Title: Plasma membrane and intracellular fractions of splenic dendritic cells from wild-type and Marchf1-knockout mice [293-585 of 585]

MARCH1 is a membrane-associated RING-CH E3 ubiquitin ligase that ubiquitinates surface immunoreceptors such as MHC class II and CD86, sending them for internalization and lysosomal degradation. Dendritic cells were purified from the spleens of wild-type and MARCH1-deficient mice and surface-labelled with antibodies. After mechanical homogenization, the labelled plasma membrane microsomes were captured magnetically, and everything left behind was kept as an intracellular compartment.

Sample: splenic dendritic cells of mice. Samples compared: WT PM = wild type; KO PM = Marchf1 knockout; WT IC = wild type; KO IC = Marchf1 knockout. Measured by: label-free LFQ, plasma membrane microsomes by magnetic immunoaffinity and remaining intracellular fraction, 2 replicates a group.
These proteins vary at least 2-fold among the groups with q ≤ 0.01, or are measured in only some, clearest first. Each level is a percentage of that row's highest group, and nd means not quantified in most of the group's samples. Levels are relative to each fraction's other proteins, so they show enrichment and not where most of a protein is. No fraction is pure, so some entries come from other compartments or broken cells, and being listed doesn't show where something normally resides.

Gene	Description	WT PM	KO PM	WT IC	KO IC
Fus	RNA-binding protein FUS	69	100	18	32
Aldh3a2	Aldehyde dehydrogenase family 3 member A2	28	25	100	66
Wasf2	Actin-binding protein WASF2	100	100	21	21
Dock2	Dedicator of cytokinesis protein 2	96	100	31	36
Fcer1g	High affinity immunoglobulin epsilon receptor subunit gamma	100	58	23	nd
Rab10	Ras-related protein Rab-10	72	100	26	25
Itpr1	Inositol 1,4,5-trisphosphate-gated calcium channel ITPR1	21	20	75	100
Psmc3	26S proteasome regulatory subunit 6A	31	22	80	100
Rpl3	Large ribosomal subunit protein uL3	28	29	76	100
Idh2	Isocitrate dehydrogenase [NADP], mitochondrial	36	29	100	62
Ndufs1	NADH-ubiquinone oxidoreductase 75 kDa subunit, mitochondrial	28	25	100	69
Glud1	Glutamate dehydrogenase 1, mitochondrial	30	27	100	64
Rpl23a	Large ribosomal subunit protein uL23	21	24	84	100
Zdhhc13	Palmitoyltransferase ZDHHC13	100	70	22	26
Ilk	Scaffold protein ILK	100	87	22	24
Cox5a	Cytochrome c oxidase subunit 5A, mitochondrial	42	21	100	58
Rab8a	Ras-related protein Rab-8A	71	100	28	30
Rpl10a	Large ribosomal subunit protein uL1	31	28	72	100
Grk6/Grk5	G protein-coupled receptor kinase 6	90	100	nd	20
Cct7	T-complex protein 1 subunit eta	36	28	100	96
Man1b1	Endoplasmic reticulum mannosyl-oligosaccharide 1,2-alpha-mannosidase	100	74	18	26
Pdia5	Protein disulfide-isomerase A5	22	20	100	79
Rps3a	Small ribosomal subunit protein eS1	24	32	73	100
Stxbp3	Syntaxin-binding protein 3	100	85	41	20
Rps10	Small ribosomal subunit protein eS10	20	22	64	100
Phf5a	PHD finger-like domain-containing protein 5A	50	100	16	16
B4galnt1	Beta-1,4 N-acetylgalactosaminyltransferase 1	100	67	28	26
Antxr2	Anthrax toxin receptor 2	51	100	19	16
Rrbp1	Ribosome-binding protein 1	29	32	89	100
Acads	Short-chain specific acyl-CoA dehydrogenase, mitochondrial	nd	21	100	65
Hnrnpf	Heterogeneous nuclear ribonucleoprotein F	66	100	28	44
Rpl31	Large ribosomal subunit protein eL31	27	29	64	100
Galnt2	Polypeptide N-acetylgalactosaminyltransferase 2	100	68	24	29
Tm9sf4	Transmembrane 9 superfamily member 4	100	70	26	31
Rpl15	Large ribosomal subunit protein eL15	32	30	72	100
Psmd1	26S proteasome non-ATPase regulatory subunit 1	36	21	85	100
Snrpd2	Small nuclear ribonucleoprotein Sm D2	81	100	21	42
Mgat2	Alpha-1,6-mannosyl-glycoprotein 2-beta-N-acetylglucosaminyltransferase	100	98	26	32
Glipr1	Glioma pathogenesis-related protein 1	67	100	19	nd
Ncstn	Nicastrin	81	100	30	25
Cs	Citrate synthase, mitochondrial	39	31	100	79
Hnrnpu	Heterogeneous nuclear ribonucleoprotein U	31	40	68	100
Itgad	Integrin alpha-D	100	26	21	nd
Rps13	Small ribosomal subunit protein uS15	28	34	77	100
Atp5f1a	ATP synthase F(1) complex subunit alpha, mitochondrial	33	36	100	74
Calhm2	Calcium homeostasis modulator protein 2	75	100	20	25
Psma3	Proteasome subunit alpha type-3	nd	21	96	100
Ybx1	Y-box-binding protein 1	nd	21	49	100
Tcp1	T-complex protein 1 subunit alpha	26	25	100	93
Rbm14	RNA-binding protein 14	26	100	nd	15
Sbf1	Myotubularin-related protein 5	100	91	30	25
Dars1	Aspartate--tRNA ligase, cytoplasmic	30	23	100	95
Ppia	Peptidyl-prolyl cis-trans isomerase A	nd	24	100	78
Cyba	Cytochrome b-245 light chain	100	85	27	27
Rps4x	Small ribosomal subunit protein eS4	32	35	80	100
Rps9	Small ribosomal subunit protein uS4	27	28	69	100
Rpl13	Large ribosomal subunit protein eL13	26	29	69	100
Palm	Paralemmin-1	73	100	26	27
Rpl12	Large ribosomal subunit protein uL11	30	36	100	99
Suclg2	Succinate--CoA ligase [GDP-forming] subunit beta, mitochondrial	nd	25	100	65
Hadhb	Trifunctional enzyme subunit beta, mitochondrial	29	32	100	64
Atp11c	Phospholipid-transporting ATPase 11C	86	100	nd	22
Cst3	Cystatin-C	nd	24	100	84
Mgat1	Alpha-1,3-mannosyl-glycoprotein 2-beta-N-acetylglucosaminyltransferase	100	98	35	29
Hba	Hemoglobin subunit alpha	24	46	100	49
Mogs	Mannosyl-oligosaccharide glucosidase	46	27	81	100
Abi1	Abl interactor 1	100	88	nd	23
Clec12a	C-type lectin domain family 12 member A	71	100	20	30
Atp5f1c	ATP synthase F(1) complex subunit gamma, mitochondrial	33	30	100	66
Vcp	Transitional endoplasmic reticulum ATPase	53	34	99	100
Supt16h	FACT complex subunit SPT16	72	100	25	46
Prpf6	Pre-mRNA-processing factor 6	76	100	28	38
Psmd11	26S proteasome non-ATPase regulatory subunit 11	27	29	79	100
Cct6a	T-complex protein 1 subunit zeta	36	27	100	94
Rpl8	Large ribosomal subunit protein uL2	30	31	71	100
Rpl18	Large ribosomal subunit protein eL18	31	30	78	100
Hsp90ab1	Heat shock protein HSP 90-beta	100	72	39	34
Ehd4	EH domain-containing protein 4	100	82	27	35
Atp2a3	Sarcoplasmic/endoplasmic reticulum calcium ATPase 3	41	30	100	67
Rpl7a	Large ribosomal subunit protein eL8	28	34	71	100
Spi1	Transcription factor PU.1	nd	100	nd	21
Rpl14	Large ribosomal subunit protein eL14	38	36	86	100
Man2a1	Alpha-mannosidase 2	100	76	33	32
Cox5b	Cytochrome c oxidase subunit 5B, mitochondrial	25	21	100	70
Cse1l	Exportin-2	100	61	30	20
Immt	MICOS complex subunit Mic60	42	34	100	85
Eif2s1	Eukaryotic translation initiation factor 2 subunit 1	48	22	52	100
Ewsr1	RNA-binding protein EWS	92	100	23	nd
Ifitm3	Interferon-induced transmembrane protein 3	91	100	28	31
Tm9sf3	Transmembrane 9 superfamily member 3	100	80	27	34
Rpl13a	Large ribosomal subunit protein uL13	36	31	79	100
Arhgef1	Rho guanine nucleotide exchange factor 1	82	100	37	32
Psmd13	26S proteasome non-ATPase regulatory subunit 13	36	24	83	100
Ndufs2	NADH dehydrogenase [ubiquinone] iron-sulfur protein 2, mitochondrial	36	32	100	74
Elmo2	Engulfment and cell motility protein 2	100	97	33	36
Ece1	Endothelin-converting enzyme 1	71	100	29	25
Fgd2	FYVE, RhoGEF and PH domain-containing protein 2	76	100	26	23
Cct3	T-complex protein 1 subunit gamma	47	36	91	100
Ddost	Dolichyl-diphosphooligosaccharide--protein glycosyltransferase 48 kDa subunit	32	37	97	100
Rps2	Small ribosomal subunit protein uS5	45	35	83	100
Gns	N-acetylglucosamine-6-sulfatase	nd	26	100	87
Psma5	Proteasome subunit alpha type-5	nd	27	89	100
Fnbp1	Formin-binding protein 1	100	74	20	22
Gpd2	Glycerol-3-phosphate dehydrogenase, mitochondrial	41	34	100	78
Rars1	Arginine--tRNA ligase, cytoplasmic	42	33	95	100
Hsd17b12	Very-long-chain 3-oxoacyl-CoA reductase	40	37	76	100
Hp1bp3	Heterochromatin protein 1-binding protein 3	39	31	57	100
Fyn	Tyrosine-protein kinase Fyn	86	100	nd	24
Rpl24	Large ribosomal subunit protein eL24	31	31	74	100
Dnajb11	DnaJ homolog subfamily B member 11	33	26	100	76
Echs1	Enoyl-CoA hydratase, mitochondrial	nd	28	100	61
Hnrnpa1	Heterogeneous nuclear ribonucleoprotein A1	27	29	59	100
Tuba4a	Tubulin alpha-4A chain	100	60	32	31
Kmo	Kynurenine 3-monooxygenase	50	31	100	65
Csnk1g3	Casein kinase I isoform gamma-3	69	100	nd	25
Cux1	Protein CASP	100	74	24	nd
Rps3	Small ribosomal subunit protein uS3	32	36	69	100
Snrpd1	Small nuclear ribonucleoprotein Sm D1	60	100	21	26
Rgs19	Regulator of G-protein signaling 19	80	100	nd	26
Fgr	Tyrosine-protein kinase Fgr	100	76	30	nd
Myo9b	Unconventional myosin-IXb	100	90	37	31
Vim	Vimentin	35	49	47	100
U2af2	Splicing factor U2AF 65 kDa subunit	99	100	36	42
Alyref/Alyref2	THO complex subunit 4	33	40	55	100
Rpl28	Large ribosomal subunit protein eL28	35	44	91	100
Tmem30a	Cell cycle control protein 50A	84	100	41	34
Colgalt1	Procollagen galactosyltransferase 1	41	30	100	75
Rps20	Small ribosomal subunit protein uS10	31	38	64	100
Erlin1	Erlin-1	33	40	85	100
Ctsd	Cathepsin D	31	nd	100	35
Rpl30	Large ribosomal subunit protein eL30	29	37	58	100
Rps15a	Small ribosomal subunit protein uS8	23	28	65	100
Rpl27a	Large ribosomal subunit protein uL15	30	33	79	100
Ptpn1	Tyrosine-protein phosphatase non-receptor type 1	40	32	100	87
Ywhag	14-3-3 protein gamma	100	79	31	32
Eef1a1	Elongation factor 1-alpha 1	94	100	40	37
Capza2	F-actin-capping protein subunit alpha-2	83	100	37	51
Sec23b	Protein transport protein Sec23B	100	86	24	33
Rps26	Small ribosomal subunit protein eS26	43	39	93	100
Sqstm1	Sequestosome-1	100	nd	nd	24
Erlin2	Erlin-2	47	30	96	100
Bclaf1	Bcl-2-associated transcription factor 1	65	100	27	40
Plec	Plectin	94	100	39	60
Mndal	Myeloid cell nuclear differentiation antigen-like protein	74	100	33	44
Anxa6	Annexin A6	100	91	53	36
Dlst	Dihydrolipoyllysine-residue succinyltransferase component of 2-oxoglutarate dehydrogenase complex, mitochondrial	37	33	100	72
Eif2s3x/Eif2s3y	Eukaryotic translation initiation factor 2 subunit 3, X-linked	37	27	57	100
Rpl27	Large ribosomal subunit protein eL27	30	34	57	100
Psmb8	Proteasome subunit beta type-8	26	28	81	100
Frg1	Protein FRG1	100	nd	29	nd
Vps35	Vacuolar protein sorting-associated protein 35	100	nd	nd	24
Dlat	Dihydrolipoyllysine-residue acetyltransferase component of pyruvate dehydrogenase complex, mitochondrial	43	33	100	73
Rpl17	Large ribosomal subunit protein uL22	34	38	72	100
Snrpb/Snrpn	Small nuclear ribonucleoprotein-associated protein B	59	100	27	35
Ssrp1	FACT complex subunit SSRP1	96	100	29	29
Rab5c	Ras-related protein Rab-5C	76	100	36	40
Edc4	Enhancer of mRNA-decapping protein 4	28	51	98	100
Rps18	Small ribosomal subunit protein uS13	36	41	93	100
H1-1	Histone H1.1	70	100	28	53
Esyt2	Extended synaptotagmin-2	100	97	40	37
Tmem168	Transmembrane protein 168	100	nd	31	37
Eef2	Elongation factor 2	100	81	39	38
Ldha	L-lactate dehydrogenase A chain	94	100	44	37
Pa2g4	Proliferation-associated protein 2G4	50	29	60	100
Hibadh	3-hydroxyisobutyrate dehydrogenase, mitochondrial	nd	29	100	63
Ipo5	Importin-5	100	78	27	37
Opa1	Dynamin-like GTPase OPA1, mitochondrial	33	50	100	62
Tap1	Antigen peptide transporter 1	42	40	83	100
Rab11b	Ras-related protein Rab-11B	86	100	42	41
H2-T23	H-2 class I histocompatibility antigen, D-37 alpha chain	86	100	32	33
Rpl18a	Large ribosomal subunit protein eL20	33	41	77	100
Elavl1	ELAV-like protein 1	nd	30	52	100
Hnrnpul1	Heterogeneous nuclear ribonucleoprotein U-like protein 1	92	100	34	53
Rpl21	Large ribosomal subunit protein eL21	29	35	76	100
Rps5	Small ribosomal subunit protein uS7	44	36	66	100
Arhgap30	Rho GTPase-activating protein 30	92	100	38	31
Timm44	Mitochondrial import inner membrane translocase subunit TIM44	35	37	100	78
Cd244	Natural killer cell receptor 2B4	53	100	nd	29
Psmb3	Proteasome subunit beta type-3	nd	31	84	100
Ezr	Ezrin	75	100	30	51
Asah1	Acid ceramidase	35	nd	100	41
H1-5	Histone H1.5	77	100	31	50
Rpn1	Dolichyl-diphosphooligosaccharide--protein glycosyltransferase subunit 1	44	41	100	99
Clic1	Chloride intracellular channel protein 1	98	100	63	39
Tubb2a/Tubb2b	Tubulin beta-2A chain	100	100	43	37
Lman2	Vesicular integral-membrane protein VIP36	100	85	43	40
Capza1	F-actin-capping protein subunit alpha-1	79	100	36	52
Ppp1r12a	Protein phosphatase 1 regulatory subunit 12A	66	100	nd	32
Dhrs1	Dehydrogenase/reductase SDR family member 1	58	37	100	68
Prpf8	Pre-mRNA-processing-splicing factor 8	100	76	39	56
Hmgcl	Hydroxymethylglutaryl-CoA lyase, mitochondrial	36	32	100	68
Thoc2	THO complex subunit 2	100	74	35	56
Hadha	Trifunctional enzyme subunit alpha, mitochondrial	36	31	100	72
Timm50	Mitochondrial import inner membrane translocase subunit TIM50	40	38	100	77
Tap2	Antigen peptide transporter 2	45	49	87	100
Cyb5r3	NADH-cytochrome b5 reductase 3	62	38	100	74
Stk4	Serine/threonine-protein kinase 4	100	56	30	nd
Hbb-b1/Hbb-b2	Hemoglobin subunit beta-1	40	31	100	53
Ndufa12	NADH dehydrogenase [ubiquinone] 1 alpha subcomplex subunit 12	38	40	100	79
Atp2a2	Sarcoplasmic/endoplasmic reticulum calcium ATPase 2	45	45	100	86
Hnrnpa3	Heterogeneous nuclear ribonucleoprotein A3	35	61	60	100
Ndufa10	NADH dehydrogenase [ubiquinone] 1 alpha subcomplex subunit 10, mitochondrial	47	39	100	85
Rps11	Small ribosomal subunit protein uS17	40	41	68	100
Atp13a1	Endoplasmic reticulum transmembrane helix translocase	39	42	100	95
Aldh18a1	Delta-1-pyrroline-5-carboxylate synthase	42	39	100	63
Nop58	Nucleolar protein 58	91	100	40	49
Bub3	Mitotic checkpoint protein BUB3	79	100	40	39
Ywhab	14-3-3 protein beta/alpha	100	63	39	36
Rpl9	Large ribosomal subunit protein uL6	41	46	88	100
Tm9sf2	Transmembrane 9 superfamily member 2	100	78	44	47
Slc25a3	Solute carrier family 25 member 3	52	44	100	78
Ckap4	Cytoskeleton-associated protein 4	60	41	100	98
Aldh9a1	4-trimethylaminobutyraldehyde dehydrogenase	37	nd	100	63
Hnrnpl	Heterogeneous nuclear ribonucleoprotein L	43	100	72	95
Uqcrc2	Cytochrome b-c1 complex subunit 2, mitochondrial	50	42	100	79
Faf2	FAS-associated factor 2	49	41	93	100
Hmox2	Heme oxygenase 2	42	45	100	84
Pcbp1	Poly(rC)-binding protein 1	100	90	41	51
Mlec	Malectin	45	45	100	97
Snrnp200	U5 small nuclear ribonucleoprotein 200 kDa helicase	100	81	40	58
Eif4a3	Eukaryotic initiation factor 4A-III	95	100	42	63
Eftud2	116 kDa U5 small nuclear ribonucleoprotein component	100	86	43	64
Cd180	CD180 antigen	71	100	36	43
Uqcrfs1	Cytochrome b-c1 complex subunit Rieske, mitochondrial	38	43	100	64
Cmtm7	CKLF-like MARVEL transmembrane domain-containing protein 7	65	100	35	39
Glg1	Golgi apparatus protein 1	100	85	46	48
Pfn1	Profilin-1	36	38	100	70
Arpc3	Actin-related protein 2/3 complex subunit 3	89	100	38	38
Pdha1	Pyruvate dehydrogenase E1 component subunit alpha, somatic form, mitochondrial	35	48	100	57
Ndufa9	NADH dehydrogenase [ubiquinone] 1 alpha subcomplex subunit 9, mitochondrial	53	39	100	89
Ndufa4	Cytochrome c oxidase subunit NDUFA4	38	41	100	66
Chil3	Chitinase-like protein 3	37	nd	100	40
Ywhae	14-3-3 protein epsilon	100	73	53	43
Ap2s1	AP-2 complex subunit sigma	100	99	nd	37
Sypl1	Synaptophysin-like protein 1	100	70	36	43
Acin1	Apoptotic chromatin condensation inducer in the nucleus	90	100	50	44
Mcm5	DNA replication licensing factor MCM5	100	53	37	44
Cyb5a	Cytochrome b5	38	57	100	75
Rab6a/Rab6b	Ras-related protein Rab-6A	100	93	48	49
Atp5pd	ATP synthase peripheral stalk subunit d, mitochondrial	42	44	100	66
H1-2	Histone H1.2	87	100	39	68
Arhgef6	Rho guanine nucleotide exchange factor 6	100	69	38	38
Atp5mk	ATP synthase F(0) complex subunit k, mitochondrial	38	52	100	58
Rbm39	RNA-binding protein 39	100	85	43	48
Stt3a	Dolichyl-diphosphooligosaccharide--protein glycosyltransferase subunit STT3A	40	44	98	100
Tapbp	Tapasin	49	46	88	100
Acsl5	Long-chain-fatty-acid--CoA ligase 5	54	41	100	91
Rps17	Small ribosomal subunit protein eS17	45	50	65	100
Sfpq	Splicing factor, proline- and glutamine-rich	64	76	43	100
Mtarc2	Mitochondrial amidoxime reducing component 2	52	42	100	81
Ndufb10	NADH dehydrogenase [ubiquinone] 1 beta subcomplex subunit 10	48	43	100	73
Ddx3y/D1Pas1	ATP-dependent RNA helicase DDX3Y	98	100	45	54
Sgpl1	Sphingosine-1-phosphate lyase 1	43	43	100	100
Otulinl	Inactive ubiquitin thioesterase OTULINL	52	48	100	97
Ptpra	Receptor-type tyrosine-protein phosphatase alpha	44	100	nd	nd
Ywhah	14-3-3 protein eta	100	74	43	43
Tmed10	Transmembrane emp24 domain-containing protein 10	96	100	46	60
Sec61a1	Protein transport protein Sec61 subunit alpha isoform 1	47	40	100	87
Elmo1	Engulfment and cell motility protein 1	100	75	45	51
Hsd17b10	3-hydroxyacyl-CoA dehydrogenase type-2	62	44	100	91
Acss1	Acetyl-coenzyme A synthetase 2-like, mitochondrial	nd	41	100	81
Uqcrc1	Cytochrome b-c1 complex subunit 1, mitochondrial	50	49	100	87
Xpo1	Exportin-1	94	100	45	42
Mospd2	Motile sperm domain-containing protein 2	57	45	100	90
Sod2	Superoxide dismutase [Mn], mitochondrial	nd	nd	100	45
Ap2b1	AP-2 complex subunit beta	100	91	49	52
Cdipt	CDP-diacylglycerol--inositol 3-phosphatidyltransferase	42	48	90	100
Arf5	ADP-ribosylation factor 5	100	97	58	47
Rps6	Small ribosomal subunit protein eS6	52	47	97	100
Phb1	Prohibitin 1	66	49	100	76
Stx7	Syntaxin-7	76	100	54	45
Tmed9	Transmembrane emp24 domain-containing protein 9	100	80	42	43
Psmd2	26S proteasome non-ATPase regulatory subunit 2	44	65	78	100
Ndufa8	NADH dehydrogenase [ubiquinone] 1 alpha subcomplex subunit 8	46	44	100	56
Dbn1	Drebrin	100	77	45	88
Ran/Rasl2-9	GTP-binding nuclear protein Ran	83	100	48	51
Aldh1b1	Aldehyde dehydrogenase X, mitochondrial	nd	100	96	44
Iars1	Isoleucine--tRNA ligase, cytoplasmic	49	nd	94	100
Tomm70	Mitochondrial import receptor subunit TOM70	53	45	100	77
Tfrc	Transferrin receptor protein 1	100	93	55	48
Ssr4	Translocon-associated protein subunit delta	44	48	80	100
Gvin1	Interferon-induced very large GTPase 1	100	94	44	48
Rtn3	Reticulon-3	47	49	100	51
Rpl23	Large ribosomal subunit protein uL14	92	100	45	69
Rps27	Small ribosomal subunit protein eS27	88	100	48	63
Cox4i1	Cytochrome c oxidase subunit 4 isoform 1, mitochondrial	67	50	100	69
Smu1	WD40 repeat-containing protein SMU1	96	100	46	47
Hnrnpc	Heterogeneous nuclear ribonucleoproteins C1/C2	48	71	54	100
Lmnb1	Lamin-B1	71	100	48	69
Bak1	Bcl-2 homologous antagonist/killer	61	49	100	80
Mtx1	Metaxin-1	48	nd	100	63
Sema4d	Semaphorin-4D	50	100	nd	nd
Akap13	A-kinase anchor protein 13	92	100	50	63